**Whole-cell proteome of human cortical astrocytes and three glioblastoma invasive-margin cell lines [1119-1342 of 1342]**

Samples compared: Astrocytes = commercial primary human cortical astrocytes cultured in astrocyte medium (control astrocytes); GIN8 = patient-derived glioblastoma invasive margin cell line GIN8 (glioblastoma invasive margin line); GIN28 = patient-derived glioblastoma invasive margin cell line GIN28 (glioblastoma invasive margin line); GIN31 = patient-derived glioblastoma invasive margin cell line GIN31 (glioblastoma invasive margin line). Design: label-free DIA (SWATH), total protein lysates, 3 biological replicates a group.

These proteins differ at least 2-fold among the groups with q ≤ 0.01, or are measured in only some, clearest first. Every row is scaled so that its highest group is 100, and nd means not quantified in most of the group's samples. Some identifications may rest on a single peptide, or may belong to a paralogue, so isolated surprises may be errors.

| symbol | accession | name | Astrocytes | GIN8 | GIN28 | GIN31 |
| --- | --- | --- | --- | --- | --- | --- |
| HNRNPA0 | Q13151 | Heterogeneous nuclear ribonucleoprotein A0 | 70 | 94 | 100 | 44 |
| SPATS2L | Q9NUQ6 | SPATS2-like protein | 100 | 55 | 40 | 57 |
| VIRMA | Q69YN4 | Protein virilizer homolog | 40 | 86 | 53 | 100 |
| THRAP3 | Q9Y2W1 | Thyroid hormone receptor-associated protein 3 | 47 | 100 | 78 | 78 |
| RRP8 | O43159 | Ribosomal RNA-processing protein 8 | 92 | 49 | 100 | 57 |
| SEC62 | Q99442 | Translocation protein SEC62 | 100 | 49 | 66 | 69 |
| EIF2S1 | P05198 | Eukaryotic translation initiation factor 2 subunit 1 | 44 | 79 | 100 | 80 |
| CHD3 | Q12873 | Chromodomain-helicase-DNA-binding protein 3 | 36 | 100 | 62 | nd |
| XRCC1 | P18887 | DNA repair protein XRCC1 | 47 | 100 | 78 | 72 |
| KDM1A | O60341 | Lysine-specific histone demethylase 1A | 48 | 100 | 62 | 66 |
| MSH3 | P20585 | DNA mismatch repair protein Msh3 | nd | 100 | 45 | nd |
| CD46 | P15529 | Membrane cofactor protein | 44 | 42 | nd | 100 |
| ADAR | P55265 | Double-stranded RNA-specific adenosine deaminase | 100 | 78 | 49 | 52 |
| CDS2 | O95674 | Phosphatidate cytidylyltransferase 2 | 100 | 79 | 47 | 69 |
| ANP32A | P39687 | Acidic leucine-rich nuclear phosphoprotein 32 family member A | 66 | 79 | 100 | 47 |
| TRIM27 | P14373 | Zinc finger protein RFP | 43 | 58 | 73 | 100 |
| EZH2 | Q15910 | Histone-lysine N-methyltransferase EZH2 | 43 | 100 | 73 | 73 |
| TIMP3 | P35625 | Metalloproteinase inhibitor 3 | 100 | 49 | 32 | nd |
| RFC1 | P35251 | Replication factor C subunit 1 | 45 | 100 | 52 | 48 |
| EPB41L2 | O43491 | Band 4.1-like protein 2 | 48 | 83 | 52 | 100 |
| PDHX | O00330 | Pyruvate dehydrogenase protein X component, mitochondrial | 85 | 46 | 100 | 67 |
| LIG3 | P49916 | DNA ligase 3 | 45 | 100 | 65 | 68 |
| GATB | O75879 | Glutamyl-tRNA(Gln) amidotransferase subunit B, mitochondrial | 44 | 100 | 89 | 55 |
| RAB22A | Q9UL26 | Ras-related protein Rab-22A | 57 | 55 | 44 | 100 |
| SURF4 | O15260 | Surfeit locus protein 4 | 92 | 98 | 43 | 100 |
| NLE1 | Q9NVX2 | Notchless protein homolog 1 | 60 | 60 | 100 | 49 |
| ENAH | Q8N8S7 | Protein enabled homolog | 74 | 42 | nd | 100 |
| TMED2 | Q15363 | Transmembrane emp24 domain-containing protein 2 | 100 | 45 | 72 | 54 |
| PIGO | Q8TEQ8 | GPI ethanolamine phosphate transferase 3, catalytic subunit | 100 | nd | 43 | 97 |
| AP3S1 | Q92572 | AP-3 complex subunit sigma-1 | 41 | nd | 100 | 72 |
| BRD4 | O60885 | Bromodomain-containing protein 4 | 49 | 100 | 65 | 63 |
| MARCKS | P29966 | Myristoylated alanine-rich C-kinase substrate | 41 | 76 | 42 | 100 |
| DCBLD2 | Q96PD2 | Discoidin, CUB and LCCL domain-containing protein 2 | 100 | 46 | 48 | 59 |
| GRAMD1C | Q8IYS0 | Protein Aster-C | 82 | 65 | 100 | 46 |
| VAMP7 | P51809 | Vesicle-associated membrane protein 7 | 100 | 49 | 44 | 51 |
| RAB29 | O14966 | Ras-related protein Rab-7L1 | nd | 100 | nd | 52 |
| HLTF | Q14527 | Helicase-like transcription factor | 47 | 100 | 58 | 71 |
| FASTKD5 | Q7L8L6 | FAST kinase domain-containing protein 5, mitochondrial | 89 | 73 | 47 | 100 |
| TLN2 | Q9Y4G6 | Talin-2 | nd | 48 | nd | 100 |
| HNRNPUL2 | Q1KMD3 | Heterogeneous nuclear ribonucleoprotein U-like protein 2 | 75 | 47 | 84 | 100 |
| SNAP23 | O00161 | Synaptosomal-associated protein 23 | 100 | 45 | nd | 99 |
| PTPRG | P23470 | Receptor-type tyrosine-protein phosphatase gamma | nd | 56 | 47 | 100 |
| CDK19/CDK8 | Q9BWU1 | Cyclin-dependent kinase 19 | 43 | 100 | 52 | 55 |
| ARL8B | Q9NVJ2 | ADP-ribosylation factor-like protein 8B | 100 | 82 | 48 | 61 |
| MBD1 | Q9UIS9 | Methyl-CpG-binding domain protein 1 | 80 | 100 | 42 | 70 |
| PSMA5 | P28066 | Proteasome subunit alpha type-5 | 48 | 90 | 59 | 100 |
| ARID1B | Q8NFD5 | AT-rich interactive domain-containing protein 1B | 43 | 100 | 56 | 72 |
| MED20 | Q9H944 | Mediator of RNA polymerase II transcription subunit 20 | 47 | 100 | 77 | 54 |
| RBBP7 | Q16576 | Histone-binding protein RBBP7 | 49 | 100 | 63 | 92 |
| MAP7D1 | Q3KQU3 | MAP7 domain-containing protein 1 | 49 | 100 | 85 | 75 |
| LARP7 | Q4G0J3 | La-related protein 7 | 54 | 72 | 45 | 100 |
| RAB31 | Q13636 | Ras-related protein Rab-31 | 63 | 50 | 100 | 55 |
| SHQ1 | Q6PI26 | Protein SHQ1 homolog | 100 | 90 | 44 | 69 |
| DNAJC10 | Q8IXB1 | DnaJ homolog subfamily C member 10 | 100 | 49 | 64 | 63 |
| KRAS | P01116 | GTPase KRas | 72 | 55 | 47 | 100 |
| GBA1 | P04062 | Lysosomal acid glucosylceramidase | 86 | 100 | 48 | 53 |
| TBL2 | Q9Y4P3 | Transducin beta-like protein 2 | 100 | 49 | 76 | 81 |
| ATAD2 | Q6PL18 | ATPase family AAA domain-containing protein 2 | 46 | 95 | 53 | 100 |
| TFAM | Q00059 | Transcription factor A, mitochondrial | 77 | 100 | 85 | 49 |
| STAG2 | Q8N3U4 | Cohesin subunit SA-2 | 48 | 100 | 75 | 71 |
| EEF1E1 | O43324 | Eukaryotic translation elongation factor 1 epsilon-1 | 100 | 91 | 48 | 62 |
| STX7 | O15400 | Syntaxin-7 | 65 | 65 | 43 | 100 |
| PRMT5 | O14744 | Protein arginine N-methyltransferase 5 | 45 | 100 | 89 | nd |
| MED14 | O60244 | Mediator of RNA polymerase II transcription subunit 14 | 45 | 100 | 60 | 72 |
| CARS1 | P49589 | Cysteine--tRNA ligase, cytoplasmic | 43 | nd | 100 | nd |
| MECR | Q9BV79 | Enoyl-[acyl-carrier-protein] reductase, mitochondrial | 100 | 81 | 48 | 61 |
| PPIH | O43447 | Peptidyl-prolyl cis-trans isomerase H | 47 | 100 | 66 | 96 |
| PSMB1 | P20618 | Proteasome subunit beta type-1 | 44 | 76 | 51 | 100 |
| DPF2 | Q92785 | Zinc finger protein ubi-d4 | 48 | 100 | 80 | 91 |
| RTN3 | O95197 | Reticulon-3 | 88 | 50 | 61 | 100 |
| GTF3C1 | Q12789 | General transcription factor 3C polypeptide 1 | 47 | 100 | 48 | 69 |
| TMEM41B | Q5BJD5 | Transmembrane protein 41B | 100 | 46 | 50 | 46 |
| PEBP1 | P30086 | Phosphatidylethanolamine-binding protein 1 | 100 | 43 | 60 | 82 |
| AUP1 | Q9Y679 | Lipid droplet-regulating VLDL assembly factor AUP1 | 58 | 100 | 81 | 48 |
| SCAMP3 | O14828 | Secretory carrier-associated membrane protein 3 | 100 | 90 | 48 | 66 |
| TIMM21 | Q9BVV7 | Mitochondrial import inner membrane translocase subunit Tim21 | 86 | 100 | 61 | 48 |
| LAMP2 | P13473 | Lysosome-associated membrane glycoprotein 2 | 100 | 67 | 47 | 82 |
| IFI27L2 | Q9H2X8 | Interferon alpha-inducible protein 27-like protein 2 | 100 | 46 | nd | nd |
| COPB1 | P53618 | Coatomer subunit beta | 78 | 46 | 100 | 88 |
| RRP7A | Q9Y3A4 | Ribosomal RNA-processing protein 7 homolog A | 100 | 61 | 65 | 46 |
| AKR7A2 | O43488 | Aflatoxin B1 aldehyde reductase member 2 | 76 | 48 | 100 | 68 |
| ABCD1 | P33897 | ATP-binding cassette sub-family D member 1 | 100 | 61 | nd | 30 |
| GIPC1 | O14908 | PDZ domain-containing protein GIPC1 | 59 | 90 | 46 | 100 |
| PSMB2 | P49721 | Proteasome subunit beta type-2 | 45 | 70 | 54 | 100 |
| RPRD1B | Q9NQG5 | Regulation of nuclear pre-mRNA domain-containing protein 1B | 46 | 100 | 64 | 72 |
| BYSL | Q13895 | Bystin | 83 | 68 | 100 | 48 |
| PLOD2 | O00469 | Procollagen-lysine,2-oxoglutarate 5-dioxygenase 2 | 67 | 49 | 49 | 100 |
| NOMO2 | Q5JPE7 | BOS complex subunit NOMO2 | 100 | 50 | 44 | 64 |
| RPL22L1 | Q6P5R6 | Ribosomal protein eL22-like | 100 | 46 | nd | nd |
| TXNL4A | P83876 | Thioredoxin-like protein 4A | 49 | 100 | 76 | 44 |
| DLD | P09622 | Dihydrolipoyl dehydrogenase, mitochondrial | 45 | 93 | 85 | 100 |
| TRIM24 | O15164 | Transcription intermediary factor 1-alpha | nd | 77 | 45 | 100 |
| EHD4 | Q9H223 | EH domain-containing protein 4 | 74 | 81 | 46 | 100 |
| MAP4 | P27816 | Microtubule-associated protein 4 | 46 | 57 | 73 | 100 |
| SPRYD4 | Q8WW59 | SPRY domain-containing protein 4 | 81 | 50 | 100 | 49 |
| HNRNPF | P52597 | Heterogeneous nuclear ribonucleoprotein F | 69 | 100 | 70 | 47 |
| RPRD1A | Q96P16 | Regulation of nuclear pre-mRNA domain-containing protein 1A | 83 | 100 | 49 | 63 |
| PURB | Q96QR8 | Transcriptional regulator protein Pur-beta | 47 | 59 | 90 | 100 |
| PPP4C | P60510 | Serine/threonine-protein phosphatase 4 catalytic subunit | nd | 51 | 49 | 100 |
| NRAS | P01111 | GTPase NRas | 74 | 60 | 47 | 100 |
| CHAMP1 | Q96JM3 | Chromosome alignment-maintaining phosphoprotein 1 | 62 | 100 | 50 | 49 |
| TUBG1 | P23258 | Tubulin gamma-1 chain | 45 | 100 | 92 | 77 |
| PPOX | P50336 | Protoporphyrinogen oxidase | 55 | 65 | 48 | 100 |
| TMX4 | Q9H1E5 | Thioredoxin-related transmembrane protein 4 | 98 | 85 | 45 | 100 |
| MACF1 | Q9UPN3 | Microtubule-actin cross-linking factor 1, isoforms 1/2/3/4/5 | 65 | 65 | 49 | 100 |
| CDK12 | Q9NYV4 | Cyclin-dependent kinase 12 | nd | 100 | 49 | 74 |
| UFD1 | Q92890 | Ubiquitin recognition factor in ER-associated degradation protein 1 | 60 | 100 | 99 | 47 |
| PREB | Q9HCU5 | Guanine nucleotide-exchange factor SEC12 | 100 | 62 | 79 | 48 |
| COPB2 | P35606 | Coatomer subunit beta' | 70 | 47 | 100 | 77 |
| PRCP | P42785 | Lysosomal Pro-X carboxypeptidase | 100 | 48 | 56 | 79 |
| IDH1 | O75874 | Isocitrate dehydrogenase [NADP] cytoplasmic | 100 | 82 | 49 | 54 |
| IQGAP3 | Q86VI3 | Ras GTPase-activating-like protein IQGAP3 | nd | 51 | nd | 100 |
| PKM | P14618 | Pyruvate kinase PKM | 50 | 86 | 100 | 68 |
| RALB | P11234 | Ras-related protein Ral-B | 100 | 56 | 50 | 50 |
| MIF | P14174 | Macrophage migration inhibitory factor | 66 | 100 | 94 | 46 |
| CHD1 | O14646 | Chromodomain-helicase-DNA-binding protein 1 | 48 | 79 | 100 | 81 |
| M6PR | P20645 | Cation-dependent mannose-6-phosphate receptor | 100 | 57 | 57 | 49 |
| SCARA3 | Q6AZY7 | Scavenger receptor class A member 3 | 100 | 51 | nd | nd |
| LYPLA1 | O75608 | Acyl-protein thioesterase 1 | 100 | 47 | 58 | 57 |
| WARS2 | Q9UGM6 | Tryptophan--tRNA ligase, mitochondrial | 49 | 60 | 100 | 76 |
| NDUFA11 | Q86Y39 | NADH dehydrogenase [ubiquinone] 1 alpha subcomplex subunit 11 | 100 | 48 | 74 | 65 |
| PLA2G4A | P47712 | Cytosolic phospholipase A2 | 100 | 52 | 53 | nd |
| SRPK2 | P78362 | SRSF protein kinase 2 | 49 | 50 | 99 | 100 |
| DHRS4 | Q9BTZ2 | Dehydrogenase/reductase SDR family member 4 | 74 | 100 | 64 | 48 |
| SLFN5 | Q08AF3 | Schlafen family member 5 | 49 | 57 | 100 | nd |
| DNAJC3 | Q13217 | DnaJ homolog subfamily C member 3 | 49 | 85 | 100 | 49 |
| COPG1 | Q9Y678 | Coatomer subunit gamma-1 | 79 | 48 | 100 | 73 |
| SCAMP4 | Q969E2 | Secretory carrier-associated membrane protein 4 | 70 | 49 | 61 | 100 |
| LIMS1 | P48059 | LIM and senescent cell antigen-like-containing domain protein 1 | 51 | 65 | 100 | 48 |
| NSRP1 | Q9H0G5 | Nuclear speckle splicing regulatory protein 1 | nd | 71 | 47 | 100 |
| ABCB10 | Q9NRK6 | ATP-binding cassette sub-family B member 10, mitochondrial | 77 | 100 | 48 | 75 |
| PRKAG1 | P54619 | 5'-AMP-activated protein kinase subunit gamma-1 | 60 | 100 | 47 | 94 |
| EED | O75530 | Polycomb protein EED | 49 | 100 | 87 | 68 |
| GNAI3 | P08754 | Guanine nucleotide-binding protein G(i) subunit alpha-3 | 52 | 61 | 47 | 100 |
| ARL8A | Q96BM9 | ADP-ribosylation factor-like protein 8A | 100 | 49 | nd | 51 |
| SP100 | P23497 | Nuclear autoantigen Sp-100 | 49 | 61 | 100 | 52 |
| VASP | P50552 | Vasodilator-stimulated phosphoprotein | 100 | 49 | 57 | 95 |
| PPP1CB | P62140 | Serine/threonine-protein phosphatase PP1-beta catalytic subunit | 49 | 85 | 71 | 100 |
| ZDHHC17 | Q8IUH5 | Palmitoyltransferase ZDHHC17 | 38 | nd | 100 | nd |
| EMG1 | Q92979 | Ribosomal RNA small subunit methyltransferase NEP1 | 100 | 64 | 88 | 50 |
| RCN3 | Q96D15 | Reticulocalbin-3 | 100 | 50 | nd | 62 |
| IER3IP1 | Q9Y5U9 | Immediate early response 3-interacting protein 1 | 100 | 53 | nd | nd |
| SLC16A3 | O15427 | Monocarboxylate transporter 4 | 100 | 55 | nd | 65 |
| RNPEP | Q9H4A4 | Aminopeptidase B | nd | 50 | nd | 100 |
| PALM2AKAP2 | Q9Y2D5 | PALM2-AKAP2 fusion protein | 52 | 56 | nd | 100 |
| NSL1 | Q96IY1 | Kinetochore-associated protein NSL1 homolog | nd | 100 | 55 | 65 |
| COL4A1 | P02462 | Collagen alpha-1(IV) chain | 100 | 51 | nd | 58 |
| COL11A1 | P12107 | Collagen alpha-1(XI) chain | 56 | nd | nd | 100 |
| GATC | O43716 | Glutamyl-tRNA(Gln) amidotransferase subunit C, mitochondrial | nd | 100 | 52 | nd |
| TMT1B | Q6UX53 | Thiol S-methyltransferase TMT1B | nd | nd | 58 | 100 |
| RAB34 | Q9BZG1 | Ras-related protein Rab-34 | 100 | 95 | nd | 66 |
| TRIP11 | Q15643 | Thyroid receptor-interacting protein 11 | 60 | 55 | 100 | nd |
| CACNA2D1 | P54289 | Voltage-dependent calcium channel subunit alpha-2/delta-1 | 66 | nd | nd | 100 |
| GCLM | P48507 | Glutamate--cysteine ligase regulatory subunit | nd | 65 | 100 | nd |
| DPF3 | Q92784 | Zinc finger protein DPF3 | 65 | 100 | nd | nd |
| MAN1B1 | Q9UKM7 | Endoplasmic reticulum mannosyl-oligosaccharide 1,2-alpha-mannosidase | 59 | 64 | 100 | nd |
| ANPEP | P15144 | Aminopeptidase N | 77 | 100 | 64 | nd |
| ME3 | Q16798 | NADP-dependent malic enzyme, mitochondrial | 100 | nd | 65 | 66 |
| COL7A1 | Q02388 | Collagen alpha-1(VII) chain | 51 | 100 | 85 | nd |
| FAP | Q12884 | Prolyl endopeptidase FAP | 100 | 62 | nd | 88 |
| CMTM3 | Q96MX0 | CKLF-like MARVEL transmembrane domain-containing protein 3 | 100 | 68 | nd | nd |
| CAVIN3 | Q969G5 | Caveolae-associated protein 3 | 63 | 100 | nd | nd |
| PLPP1 | O14494 | Phospholipid phosphatase 1 | 80 | 64 | nd | 100 |
| LRRC8A | Q8IWT6 | Volume-regulated anion channel subunit LRRC8A | 100 | 75 | nd | 68 |
| DDX3Y | O15523 | ATP-dependent RNA helicase DDX3Y | 66 | nd | 100 | nd |
| NSFL1C | Q9UNZ2 | NSFL1 cofactor p47 | nd | 85 | 63 | 100 |
| PDLIM4 | P50479 | PDZ and LIM domain protein 4 | 100 | 73 | nd | nd |
| SPTLC3 | Q9NUV7 | Serine palmitoyltransferase 3 | nd | 71 | 72 | 100 |
| NCAPG | Q9BPX3 | Condensin complex subunit 3 | nd | 100 | 70 | 87 |
| KAT14 | Q9H8E8 | Cysteine-rich protein 2-binding protein | nd | 100 | 73 | nd |
| ISOC2 | Q96AB3 | Isochorismatase domain-containing protein 2 | 70 | nd | 67 | 100 |
| OAS3 | Q9Y6K5 | 2'-5'-oligoadenylate synthase 3 | nd | 75 | 100 | nd |
| RPS27L | Q71UM5 | Ribosomal protein eS27-like | 100 | nd | 80 | 60 |
| UNG | P13051 | Uracil-DNA glycosylase | 72 | 100 | 93 | nd |
| CKB | P12277 | Creatine kinase B-type | 75 | nd | nd | 100 |
| SLC30A6 | Q6NXT4 | Zinc transporter 6 | 72 | 86 | 100 | nd |
| C11orf68 | Q9H3H3 | UPF0696 protein C11orf68 | 75 | nd | 100 | nd |
| CADM1 | Q9BY67 | Cell adhesion molecule 1 | 67 | 79 | 100 | nd |
| EXTL2 | Q9UBQ6 | Exostosin-like 2 | 100 | 74 | 87 | nd |
| PDXK | O00764 | Pyridoxal kinase | 84 | 100 | nd | 96 |
| ADAMTS1 | Q9UHI8 | A disintegrin and metalloproteinase with thrombospondin motifs 1 | nd | nd | 100 | 83 |
| CEP41 | Q9BYV8 | Centrosomal protein of 41 kDa | nd | 88 | 100 | 97 |
| BNIP3 | Q12983 | BCL2/adenovirus E1B 19 kDa protein-interacting protein 3 | 89 | nd | 100 | nd |
| ATRAID | Q6UW56 | All-trans retinoic acid-induced differentiation factor | 100 | 93 | nd | nd |
| GPNMB | Q14956 | Transmembrane glycoprotein NMB | nd | 94 | nd | 100 |
| S100A6 | P06703 | Protein S100-A6 | 100 | 93 | nd | 99 |
| CCDC167 | Q9P0B6 | Coiled-coil domain-containing protein 167 | nd | nd | 100 | 98 |
| IL13RA2 | Q14627 | Interleukin-13 receptor subunit alpha-2 | nd | nd | nd | 100 |
| HLA-DRA | P01903 | HLA class II histocompatibility antigen, DR alpha chain | 100 | nd | nd | nd |
| NME3 | Q13232 | Nucleoside diphosphate kinase 3 | 100 | nd | nd | nd |
| NME4 | O00746 | Nucleoside diphosphate kinase, mitochondrial | 100 | nd | nd | nd |
| PDE1C | Q14123 | Dual specificity calcium/calmodulin-dependent 3',5'-cyclic nucleotide phosphodiesterase 1C | nd | nd | nd | 100 |
| ABAT | P80404 | 4-aminobutyrate aminotransferase, mitochondrial | 100 | nd | nd | nd |
| TMEM35A | Q53FP2 | Novel acetylcholine receptor chaperone | 100 | nd | nd | nd |
| NUP210 | Q8TEM1 | Nuclear pore membrane glycoprotein 210 | 100 | nd | nd | nd |
| STOML1 | Q9UBI4 | Stomatin-like protein 1 | nd | nd | 100 | nd |
| LOXL3 | P58215 | Lysyl oxidase homolog 3 | nd | nd | 100 | nd |
| SGCD | Q92629 | Delta-sarcoglycan | nd | nd | nd | 100 |
| KYNU | Q16719 | Kynureninase | nd | 100 | nd | nd |
| TUSC3 | Q13454 | Dolichyl-diphosphooligosaccharide--protein glycosyltransferase subunit TUSC3 | 100 | nd | nd | nd |
| AKR1C3 | P42330 | Aldo-keto reductase family 1 member C3 | nd | 100 | nd | nd |
| TCIRG1 | Q13488 | V-type proton ATPase 116 kDa subunit a 3 | 100 | nd | nd | nd |
| PLAT | P00750 | Tissue-type plasminogen activator | 100 | nd | nd | nd |
| GALNT5 | Q7Z7M9 | Polypeptide N-acetylgalactosaminyltransferase 5 | 100 | nd | nd | nd |
| ATF7IP | Q6VMQ6 | Activating transcription factor 7-interacting protein 1 | nd | 100 | nd | nd |
| L1CAM | P32004 | Neural cell adhesion molecule L1 | nd | 100 | nd | nd |
| SLC14A1 | Q13336 | Urea transporter 1 | nd | 100 | nd | nd |
| EVA1A | Q9H8M9 | Protein eva-1 homolog A | nd | nd | nd | 100 |
| NCAPH2 | Q6IBW4 | Condensin-2 complex subunit H2 | nd | 100 | nd | nd |
| CLCN3 | P51790 | H(+)/Cl(-) exchange transporter 3 | 100 | nd | nd | nd |
| GPX7 | Q96SL4 | Glutathione peroxidase 7 | nd | 100 | nd | nd |
| CENPM | Q9NSP4 | Centromere protein M | nd | 100 | nd | nd |
| ITGA7 | Q13683 | Integrin alpha-7 | nd | nd | nd | 100 |
| QSOX1 | O00391 | Sulfhydryl oxidase 1 | 100 | nd | nd | nd |
| TSPAN4 | O14817 | Tetraspanin-4 | nd | nd | nd | 100 |
| MEPCE | Q7L2J0 | 7SK snRNA methylphosphate capping enzyme | nd | nd | nd | 100 |
| MITF | O75030 | Microphthalmia-associated transcription factor | nd | 100 | nd | nd |
| VLDLR | P98155 | Very low-density lipoprotein receptor | 100 | nd | nd | nd |
| RPS4Y1 | P22090 | Small ribosomal subunit protein eS4, Y isoform 1 | 100 | nd | nd | nd |
| HLA-DRB1 | P01911 | HLA class II histocompatibility antigen, DRB1 beta chain | 100 | nd | nd | nd |
| CRYAB | P02511 | Alpha-crystallin B chain | nd | nd | nd | 100 |
| NES | P48681 | Nestin | 100 | nd | nd | nd |
| RAB27B | O00194 | Ras-related protein Rab-27B | nd | 100 | nd | nd |
| CCDC71L | Q8N9Z2 | Coiled-coil domain-containing protein 71L | 100 | nd | nd | nd |